Protein levels across mouse brain, kidney and liver (total lysates) (rows 1–231 of 3929)

Total protein lysates from cryosections of brain, kidney and liver of adult male C57BL/6J mice were compared within one TMT10 experiment. The sections had been UV-irradiated as part of an RNA interactome capture workflow, and these lysates are the inputs taken before capture. Each sample pooled two mice.

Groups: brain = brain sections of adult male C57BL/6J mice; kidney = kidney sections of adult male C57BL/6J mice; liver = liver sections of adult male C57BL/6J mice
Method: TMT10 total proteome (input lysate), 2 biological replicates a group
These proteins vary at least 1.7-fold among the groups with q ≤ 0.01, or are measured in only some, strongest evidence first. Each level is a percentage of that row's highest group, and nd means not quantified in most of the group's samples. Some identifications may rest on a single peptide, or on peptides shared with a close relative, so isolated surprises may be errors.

| gene name | accession | name | brain | kidney | liver |
| --- | --- | --- | --- | --- | --- |
| Ly6h | Q544M1 | Lymphocyte antigen 6 complex, locus H, isoform CRA_a | 100 | <1 | <1 |
| Slc5a10 | F6UXY4 | Sodium/glucose cotransporter 5 | <1 | 100 | 2 |
| Ugt2b5 | Q8K169 | UDP-glucuronosyltransferase | <1 | 1 | 100 |
| Ugt2b1 | Q8R084 | UDP-glucuronosyltransferase | 3 | 2 | 100 |
| Prrt2 | E9PUL5 | Proline-rich transmembrane protein 2 | 100 | 4 | 2 |
| Cyp2c68 | K7N6C2 | Protein Cyp2c68 | 1 | <1 | 100 |
| Ugt2a3 | Q8BWQ1 | UDP-glucuronosyltransferase 2A3 | 3 | 2 | 100 |
| Epcam | Q99JW5 | Epithelial cell adhesion molecule | 3 | 100 | 4 |
| Eci3 | Q78JN3 | Enoyl-CoA delta isomerase 3, peroxisomal | 7 | 100 | 2 |
| Slc10a2 | P70172 | Ileal sodium/bile acid cotransporter | 2 | 100 | 7 |
| Urah | A0A0A0MQC3 | 5-hydroxyisourate hydrolase | 2 | 3 | 100 |
| Bhmt | O35490 | Betaine--homocysteine S-methyltransferase 1 | 3 | 3 | 100 |
| Akr1c6 | P70694 | Estradiol 17 beta-dehydrogenase 5 | 3 | 3 | 100 |
| Nccrp1 | A0A0A0MQ97 | F-box only protein 50 | 6 | 100 | 3 |
| Ces2g | E9PV38 | Carboxylic ester hydrolase | 3 | 8 | 100 |
| Uox | P25688 | Uricase | 8 | 3 | 100 |
| Aldh1a1 | P24549 | Aldehyde dehydrogenase 1A1 | 8 | 3 | 100 |
| Hsd3b5 | Q61694 | NADPH-dependent 3-keto-steroid reductase Hsd3b5 | 3 | 2 | 100 |
| Akr1c18 | Q8K023 | Aldo-keto reductase family 1 member C18 | 4 | 100 | 2 |
| Nexn | A0A0G2JDY6 | Nexilin | 3 | 3 | 100 |
| Mfsd4b1 | Q8VCV9 | Sodium-dependent glucose transporter 1A | 2 | 100 | 9 |
| Pfn2 | Q9JJV2 | Profilin-2 | 100 | 13 | 4 |
| Cyp2f2 | P33267 | Cytochrome P450 2F2 | 4 | 4 | 100 |
| Stx1a | O35526 | Syntaxin-1A | 100 | 4 | 4 |
| Slc5a8 | Q8BYF6 | Sodium-coupled monocarboxylate transporter 1 | 4 | 100 | 5 |
| Hsd3b6 | O35469 | 3 beta-hydroxysteroid dehydrogenase/Delta 5-->4-isomerase type 6 | 3 | 48 | 100 |
| Aqp4 | A0A0R4J0Z3 | Aquaporin 4, isoform CRA_a | 100 | 10 | 3 |
| Ugt1a1 | Q63886 | UDP-glucuronosyltransferase 1A1 | 5 | 3 | 100 |
| Fabp1 | P12710 | Fatty acid-binding protein, liver | 4 | 5 | 100 |
| Syp | Q62277 | Synaptophysin | 100 | 4 | 4 |
| Basp1 | Q91XV3 | Brain acid soluble protein 1 | 100 | 4 | 3 |
| Ftcd | Q91XD4 | Formimidoyltransferase-cyclodeaminase | 4 | 4 | 100 |
| Crot | Q9DC50 | Peroxisomal carnitine O-octanoyltransferase | 4 | 100 | 22 |
| Gap43 | P06837 | Neuromodulin | 100 | 5 | 4 |
| Fabp2 | P55050 | Fatty acid-binding protein, intestinal | 3 | 3 | 100 |
| Cps1 | Q8C196 | Carbamoyl-phosphate synthase [ammonia], mitochondrial | 5 | 4 | 100 |
| Sec14l4 | Q8R0F9 | SEC14-like protein 4 | 6 | 4 | 100 |
| Cldn11 | Q60771 | Claudin-11 | 100 | 5 | 4 |
| Pinx1 | Q9CZX5 | PIN2/TERF1-interacting telomerase inhibitor 1 | 3 | 100 | 4 |
| Cyp4f15 | Q8VCA4 | Cyp4f15 protein | 9 | 4 | 100 |
| Actr3b | Q641P0 | Actin-related protein 3B | 100 | 4 | 10 |
| Hgd | O09173 | Homogentisate 1,2-dioxygenase | 5 | 57 | 100 |
| Hpd | P49429 | 4-hydroxyphenylpyruvate dioxygenase | 5 | 6 | 100 |
| Svop | Q8BFT9 | Synaptic vesicle 2-related protein | 100 | 7 | 4 |
| Uchl1 | Q9R0P9 | Ubiquitin carboxyl-terminal hydrolase isozyme L1 | 100 | 6 | 3 |
| Plp1 | P60202 | Myelin proteolipid protein | 100 | 5 | 5 |
| Slc3a1 | Q91WV7 | Amino acid transporter heavy chain SLC3A1 | 5 | 100 | 6 |
| Tubb2a | Q7TMM9 | Tubulin beta-2A chain | 100 | 4 | 4 |
| Slc1a2 | P43006 | Excitatory amino acid transporter 2 | 100 | 6 | 5 |
| Rad54l2 | E9QKL0 | Helicase ARIP4 | 4 | 100 | 35 |
| Opcml | G5E8G3 | Opioid binding protein/cell adhesion molecule-like | 100 | 5 | 5 |
| Crym | O54983 | Ketimine reductase mu-crystallin | 100 | 11 | 5 |
| Rgn | Q64374 | Regucalcin | 5 | 5 | 100 |
| Ggt1 | F6WUX1 | Gamma-glutamyltranspeptidase 1 | 7 | 100 | 5 |
| Csrp2 | P97314 | Cysteine and glycine-rich protein 2 | 4 | 100 | 17 |
| Mep1a | A0A0R4J043 | Metalloendopeptidase | 6 | 100 | 5 |
| Tinag | Q9WUR0 | Protein Tinag | 6 | 100 | 5 |
| Cyp2d10 | P24456 | Cytochrome P450 2D10 | 6 | 5 | 100 |
| Khk | A0A0J9YU79 | Ketohexokinase | 5 | 81 | 100 |
| Adh1 | P00329 | Alcohol dehydrogenase 1 | 5 | 19 | 100 |
| Zc3h3 | Q3UUL4 | Zinc finger CCCH domain-containing protein 3 | 100 | 5 | 2 |
| Gpm6b | A2AEG6 | Glycoprotein m6b, isoform CRA_g | 100 | 7 | 5 |
| Rab3a | P63011 | Ras-related protein Rab-3A | 100 | 5 | 5 |
| Lyz2 | A0A077S2U6 | Lysozyme C-2 | 6 | 100 | 5 |
| Tppp | Q3URG1 | RIKEN cDNA 2900041A09, isoform CRA_a | 100 | 4 | 6 |
| Aadac | Q99PG0 | Arylacetamide deacetylase | 5 | 13 | 100 |
| Mag | P20917 | Myelin-associated glycoprotein | 100 | 10 | 5 |
| Ugt2b36 | Q3UEP4 | UDP-glucuronosyltransferase | 7 | 5 | 100 |
| Ugt2b34 | Q8K154 | UDP-glucuronosyltransferase | 5 | 5 | 100 |
| Acsm1 | Q91VA0 | Acyl-coenzyme A synthetase ACSM1, mitochondrial | 5 | 40 | 100 |
| Aqp2 | P56402 | Aquaporin-2 | 4 | 100 | 3 |
| Eno2 | P17183 | Gamma-enolase | 100 | 5 | 6 |
| Rdh7 | O88451 | Retinol dehydrogenase 7 | 5 | 11 | 100 |
| Mep1b | Q61847 | Meprin A subunit beta | 6 | 100 | 5 |
| Mttp | O08601 | Microsomal triglyceride transfer protein large subunit | 5 | 7 | 100 |
| Syt1 | H6RXZ1 | Synaptotagmin I | 100 | 6 | 5 |
| Atpif1 | E9PV44 | ATPase inhibitor, mitochondrial | 39 | 100 | 5 |
| Ugt2b37 | Q8VCN3 | UDP-glucuronosyltransferase | 5 | 100 | 18 |
| Slc22a6 | Q8VC69 | Solute carrier family 22 member 6 | 5 | 100 | 6 |
| A1cf | Q5YD48 | APOBEC1 complementation factor | 5 | 24 | 100 |
| Syn1 | O88935 | Synapsin-1 | 100 | 5 | 6 |
| Mbp | F6RT34 | Myelin basic protein | 100 | 7 | 5 |
| Fmo5 | P97872 | Flavin-containing monooxygenase 5 | 6 | 13 | 100 |
| Dnah11 | E9Q7N9 | Protein Dnah11 | 5 | 22 | 100 |
| Cend1 | Q9JKC6 | Cell cycle exit and neuronal differentiation protein 1 | 100 | 3 | 3 |
| Dpp6 | Q80VM5 | Dipeptidyl aminopeptidase-like protein 6 | 100 | 6 | 7 |
| Nefl | P08551 | Neurofilament light polypeptide | 100 | 6 | 5 |
| Cnp | P16330 | 2',3'-cyclic-nucleotide 3'-phosphodiesterase | 100 | 6 | 6 |
| Slc44a4 | Q3ULA4 | Choline transporter-like protein 4 | 5 | 100 | 4 |
| Pygl | Q9ET01 | Glycogen phosphorylase, liver form | 6 | 7 | 100 |
| Agmat | A2AS89 | Guanidino acid hydrolase, mitochondrial | 4 | 3 | 100 |
| Hao1 | Q3UEE8 | Hydroxyacid oxidase 1 | 7 | 6 | 100 |
| Ugt2b35 | Q8BJL9 | UDP-glucuronosyltransferase | 10 | 5 | 100 |
| Gad2 | P48320 | Glutamate decarboxylase 2 | 100 | 7 | 6 |
| Slc2a3 | P32037 | Solute carrier family 2, facilitated glucose transporter member 3 | 100 | 5 | 9 |
| Slc6a11 | P31650 | Sodium- and chloride-dependent GABA transporter 3 | 100 | 6 | 6 |
| Ina | P46660 | Alpha-internexin | 100 | 6 | 6 |
| Ckb | Q04447 | Creatine kinase B-type | 100 | 6 | 7 |
| Slc35d1 | A2AKQ0 | Nucleotide sugar transporter SLC35D1 | 6 | 22 | 100 |
| Mlc1 | E9QP87 | Membrane protein MLC1 | 100 | 5 | 4 |
| Ptprz1 | B9EKR1 | Receptor-type tyrosine-protein phosphatase zeta | 100 | 6 | 8 |
| Nudt7 | Q99P30 | Peroxisomal coenzyme A diphosphatase NUDT7 | 6 | 9 | 100 |
| Dao | P18894 | D-amino-acid oxidase | 9 | 100 | 6 |
| Ermn | Q5EBJ4 | Ermin | 100 | 9 | 4 |
| Gulo | P58710 | L-gulonolactone oxidase | 6 | 10 | 100 |
| Cdh16 | O88338 | Cadherin-16 | 6 | 100 | 7 |
| Sds | Q3UEN6 | L-serine dehydratase/L-threonine deaminase | 8 | 5 | 100 |
| Slco1b2 | A0A0N4SUN2 | Solute carrier organic anion transporter family member | 4 | 3 | 100 |
| Mug2 | P28666 | Murinoglobulin-2 | 7 | 6 | 100 |
| Hacl1 | D3YZ54 | 2-hydroxyacyl-CoA lyase 1 | 6 | 12 | 100 |
| Ces1d | Q8VCT4 | Carboxylesterase 1D | 6 | 27 | 100 |
| Nrgn | P60761 | Neurogranin | 100 | 4 | 3 |
| Atp1a3 | A0A0G2JGX4 | Sodium/potassium-transporting ATPase subunit alpha | 100 | 6 | 7 |
| Gsta3 | P30115 | Glutathione S-transferase A3 | 7 | 5 | 100 |
| Acsm2 | Q8K0L3 | Acyl-coenzyme A synthetase ACSM2, mitochondrial | 6 | 100 | 7 |
| Gpx3 | P46412 | Glutathione peroxidase 3 | 6 | 100 | 6 |
| Slc27a2 | O35488 | Long-chain fatty acid transport protein 2 | 6 | 100 | 30 |
| Slc43a2 | Q8CGA3 | Large neutral amino acids transporter small subunit 4 | 18 | 100 | 5 |
| Atp1a2 | Q3UHK5 | Sodium/potassium-transporting ATPase subunit alpha | 100 | 7 | 6 |
| Aox3 | G3X982 | Aldehyde oxidase 3 | 6 | 8 | 100 |
| Aadat | Q9WVM8 | Kynurenine/alpha-aminoadipate aminotransferase, mitochondrial | 6 | 100 | 39 |
| Slc12a5 | Q91V14 | Solute carrier family 12 member 5 | 100 | 6 | 12 |
| Hal | B2RXW1 | Histidine ammonia-lyase | 7 | 6 | 100 |
| Syt2 | A0A0R4J2C2 | Synaptotagmin II | 100 | 7 | 6 |
| Vamp2 | B0QZN5 | Vesicle-associated membrane protein 2 | 100 | 3 | 4 |
| Tkfc | Q8VC30 | Triokinase/FMN cyclase | 6 | 37 | 100 |
| Ugdh | O70475 | UDP-glucose 6-dehydrogenase | 6 | 34 | 100 |
| Lrguk | Q9D5S7 | Leucine-rich repeat and guanylate kinase domain-containing protein | 100 | 75 | 3 |
| Adtrp | A0A0R4J0W3 | Androgen-dependent TFPI-regulating protein | 5 | 57 | 100 |
| Acsm3 | Q3UNX5 | Acyl-coenzyme A synthetase ACSM3, mitochondrial | 6 | 100 | 14 |
| Etnk2 | A7MCT6 | Ethanolamine kinase 2 | 8 | 6 | 100 |
| Prnp | P04925 | Major prion protein | 100 | 10 | 5 |
| Keg1 | Q9DCY0 | Glycine N-acyltransferase-like protein Keg1 | 6 | 100 | 25 |
| Stx1b | P61264 | Syntaxin-1B | 100 | 7 | 7 |
| Amdhd1 | Q9DBA8 | Probable imidazolonepropionase | 11 | 6 | 100 |
| Slc5a1 | Q8C3K6 | Sodium/glucose cotransporter 1 | 9 | 100 | 7 |
| Ugt3a2 | Q8JZZ0 | UDP-glucuronosyltransferase 3A2 | 7 | 100 | 46 |
| Akr1c21 | Q91WR5 | Aldo-keto reductase family 1 member C21 | 9 | 100 | 7 |
| Cyp2a4 | P15392 | Cytochrome P450 2A4 | 5 | 63 | 100 |
| Mup17 | B5X0G2 | Major urinary protein 17 | 3 | 6 | 100 |
| Rrbp1 | A2AVJ7 | Ribosome-binding protein 1 | 5 | 17 | 100 |
| Nefh | P19246 | Neurofilament heavy polypeptide | 100 | 7 | 5 |
| Dpys | Q9EQF5 | Dihydropyrimidinase | 6 | 13 | 100 |
| Cyp2c50 | Q91X77 | Cytochrome P450 2C50 | 6 | 34 | 100 |
| Hmgcs2 | P54869 | Hydroxymethylglutaryl-CoA synthase, mitochondrial | 6 | 6 | 100 |
| Ces2a | Q8QZR3 | Pyrethroid hydrolase Ces2a | 8 | 5 | 100 |
| Pbld2 | Q9CXN7 | Phenazine biosynthesis-like domain-containing protein 2 | 6 | 12 | 100 |
| Tmem205 | Q91XE8 | Transmembrane protein 205 | 7 | 34 | 100 |
| Necab2 | D3Z103 | N-terminal EF-hand calcium-binding protein 2 | 100 | 4 | 4 |
| Aldob | Q3UER1 | Fructose-bisphosphate aldolase | 7 | 74 | 100 |
| Cyp4v3 | B2RSR0 | Cytochrome P450 4V2 | 9 | 6 | 100 |
| Map2 | G3UZJ2 | Microtubule-associated protein | 100 | 7 | 7 |
| Lrp2 | A2ARV4 | Low-density lipoprotein receptor-related protein 2 | 7 | 100 | 7 |
| Itgb8 | Q0VBD0 | Integrin beta-8 | 100 | 27 | 3 |
| Mup8 | A2AKN8 | Major urinary protein 5 | 6 | 14 | 100 |
| Mtarc1 | Q9CW42 | Mitochondrial amidoxime-reducing component 1 | 11 | 5 | 100 |
| Ntm | D3Z396 | Neurotrimin | 100 | 5 | 6 |
| Slc39a12 | Q5FWH7 | Zinc transporter ZIP12 | 100 | 4 | 5 |
| Slco1a1 | Q53ZW9 | Solute carrier organic anion transporter family member | 7 | 28 | 100 |
| Gck | P52792 | Hexokinase-4 | 9 | 7 | 100 |
| Hsd17b2 | P51658 | Estradiol 17-beta-dehydrogenase 2 | 6 | 9 | 100 |
| Slc27a5 | Q4LDG0 | Long-chain fatty acid transport protein 5 | 9 | 7 | 100 |
| Haao | Q78JT3 | 3-hydroxyanthranilate 3,4-dioxygenase | 7 | 33 | 100 |
| Sncb | Q91ZZ3 | Beta-synuclein | 100 | 5 | 6 |
| Atp2b2 | F8WHB1 | Calcium-transporting ATPase | 100 | 7 | 7 |
| Selenbp2 | Q63836 | Selenium-binding protein 2 | 7 | 8 | 100 |
| Tmt1b | Q9DD20 | Thiol S-methyltransferase TMT1B | 7 | 23 | 100 |
| Srd5a1 | A0A0R4J136 | 3-oxo-5-alpha-steroid 4-dehydrogenase 1 | 4 | 5 | 100 |
| Septin6 | Q9R1T4 | Septin-6 | 100 | 12 | 7 |
| Gja1 | P23242 | Gap junction alpha-1 protein | 100 | 7 | 6 |
| Krt8 | P11679 | Keratin, type II cytoskeletal 8 | 7 | 11 | 100 |
| Negr1 | A0A4W9 | Neuronal growth regulator 1 | 100 | 8 | 6 |
| Akap7 | O55074 | A-kinase anchor protein 7 isoform alpha | 100 | 4 | 3 |
| Ctnnd2 | E9QKH8 | Catenin delta-2 | 100 | 8 | 7 |
| Sccpdh | Q8R127 | Saccharopine dehydrogenase-like oxidoreductase | 100 | 23 | 5 |
| Rac3 | A2AC13 | RAS-related C3 botulinum substrate 3, isoform CRA_a | 100 | 25 | 1 |
| Agpat2 | Q059U0 | 1-acyl-sn-glycerol-3-phosphate acyltransferase | 5 | 9 | 100 |
| Aldh8a1 | Q8BH00 | 2-aminomuconic semialdehyde dehydrogenase | 7 | 66 | 100 |
| Cyp2d22 | Q9JKY7 | Cytochrome P450 CYP2D22 | 12 | 7 | 100 |
| Napsa | O09043 | Napsin-A | 6 | 100 | 10 |
| Pdxp | P60487 | Chronophin | 100 | 8 | 7 |
| Cyp2c23 | E9Q5K4 | Cytochrome P450 2C44 | 8 | 6 | 100 |
| C1qtnf3 | D3YZ61 | Complement C1q tumor necrosis factor-related protein 3 | 5 | 100 | 14 |
| Asgr1 | P34927 | Asialoglycoprotein receptor 1 | 7 | 9 | 100 |
| Arg1 | Q61176 | Arginase-1 | 7 | 6 | 100 |
| Mrpl21 | Q9D1N9 | Large ribosomal subunit protein bL21m | 6 | 10 | 100 |
| Cyp46a1 | Q3US73 | Cholesterol 24-hydroxylase | 100 | 6 | 7 |
| Slc10a1 | O08705 | Hepatic sodium/bile acid cotransporter | 5 | 3 | 100 |
| Slc38a4 | Q8R1S9 | Sodium-coupled neutral amino acid transporter 4 | 10 | 3 | 100 |
| Nlgn3 | A2AGI2 | Neuroligin-3 | 100 | 6 | 9 |
| Synpr | Q8BGN8 | Synaptoporin | 100 | 7 | 6 |
| Sv2a | Q9JIS5 | Synaptic vesicle glycoprotein 2A | 100 | 9 | 6 |
| Homer1 | Q9Z2Y3 | Homer protein homolog 1 | 100 | 6 | 9 |
| Bcas1 | F7BNZ5 | Breast carcinoma-amplified sequence 1 homolog | 100 | 5 | 9 |
| Crmp1 | P97427 | Dihydropyrimidinase-related protein 1 | 100 | 8 | 9 |
| Otc | P11725 | Ornithine transcarbamylase, mitochondrial | 11 | 7 | 100 |
| Plin2 | P43883 | Perilipin-2 | 7 | 11 | 100 |
| Cyp2c70 | Q91W64 | Cytochrome P450 2C70 | 10 | 7 | 100 |
| Hsd17b13 | Q8VCR2 | 17-beta-hydroxysteroid dehydrogenase 13 | 7 | 12 | 100 |
| Zfyve16 | Q80U44 | Zinc finger FYVE domain-containing protein 16 | 7 | 8 | 100 |
| Nat8f2 | Q8CHQ9 | N-acetyltransferase family 8 member 2 | 9 | 7 | 100 |
| Omg | G3XA53 | Oligodendrocyte myelin glycoprotein | 100 | 7 | 5 |
| Cfap47 | A0A0G2JEB6 | Cilia and flagella-associated protein 47 | 100 | 6 | 7 |
| Gfap | P03995 | Glial fibrillary acidic protein | 100 | 12 | 7 |
| Phyhipl | Q8BGT8 | Phytanoyl-CoA hydroxylase-interacting protein-like | 100 | 14 | 7 |
| Tubb3 | Q9ERD7 | Tubulin beta-3 chain | 100 | 8 | 11 |
| Bdh2 | G3UWD3 | 3-hydroxybutyrate dehydrogenase type 2 | 8 | 100 | 10 |
| Slc17a3 | G5E894 | Protein Slc17a3 | 7 | 100 | 19 |
| Folr1 | E9PXB5 | Folate receptor alpha | 12 | 100 | 6 |
| Ncdn | Q9Z0E0 | Neurochondrin | 100 | 8 | 11 |
| Gstz1 | Q9WVL0 | Maleylacetoacetate isomerase | 8 | 38 | 100 |
| Mgst1 | E9QJW0 | Microsomal glutathione S-transferase 1 | 6 | 7 | 100 |
| Tubb4a | Q9D6F9 | Tubulin beta-4A chain | 100 | 8 | 6 |
| Pak1 | G5E884 | Serine/threonine-protein kinase PAK 1 | 100 | 21 | 7 |
| Mat1a | Q91X83 | S-adenosylmethionine synthase isoform type-1 | 8 | 8 | 100 |
| Lgi3 | Q8K406 | Leucine-rich repeat LGI family member 3 | 100 | 8 | 8 |
| Comt | O88587 | Catechol O-methyltransferase | 8 | 13 | 100 |
| Soat2 | O88908 | Sterol O-acyltransferase 2 | 7 | 9 | 100 |
| Scarb1 | Q61009 | Scavenger receptor class B member 1 | 7 | 12 | 100 |
| Slc34a1 | Q9D2V6 | Sodium-dependent phosphate transport protein 2A | 9 | 100 | 8 |
| Ralyl | A0A0A6YXQ8 | RNA-binding Raly-like protein | 100 | 5 | 3 |
| Stard10 | Q0VG22 | PCTP-like protein | 8 | 22 | 100 |
| Dnm1 | A0A0J9YUN4 | Dynamin-1 | 100 | 8 | 8 |
| Cyp2c39 | P56656 | Cytochrome P450 2C39 | 5 | 3 | 100 |
| Ndrg4 | Q8BTG7 | Protein NDRG4 | 100 | 5 | 3 |
| Gnao1 | P18872 | Guanine nucleotide-binding protein G(o) subunit alpha | 100 | 8 | 8 |
| Scp2 | P32020 | Sterol carrier protein 2 | 7 | 10 | 100 |
| Ctsh | A0A087WR20 | Cathepsin H, isoform CRA_a | 8 | 100 | 100 |
| Alk | P97793 | ALK tyrosine kinase receptor | 6 | 8 | 100 |
| Aak1 | Q3UHJ0 | AP2-associated protein kinase 1 | 100 | 9 | 8 |
| Cyp2e1 | Q05421 | Cytochrome P450 2E1 | 8 | 14 | 100 |

Synaptic and neuronal proteins (Syp, Stx1a, Prrt2, Basp1, Pfn2) and the astrocytic water channel Aqp4 peak in brain. Kidney transporters such as Slc5a10, Slc5a8 and Mfsd4b1, together with Epcam, peak in kidney. Liver shows its drug- and steroid-metabolising enzymes (UDP-glucuronosyltransferases, Cyp2c68, Cyp2f2, Hsd3b5) and uricase pathway enzymes (Uox, Urah).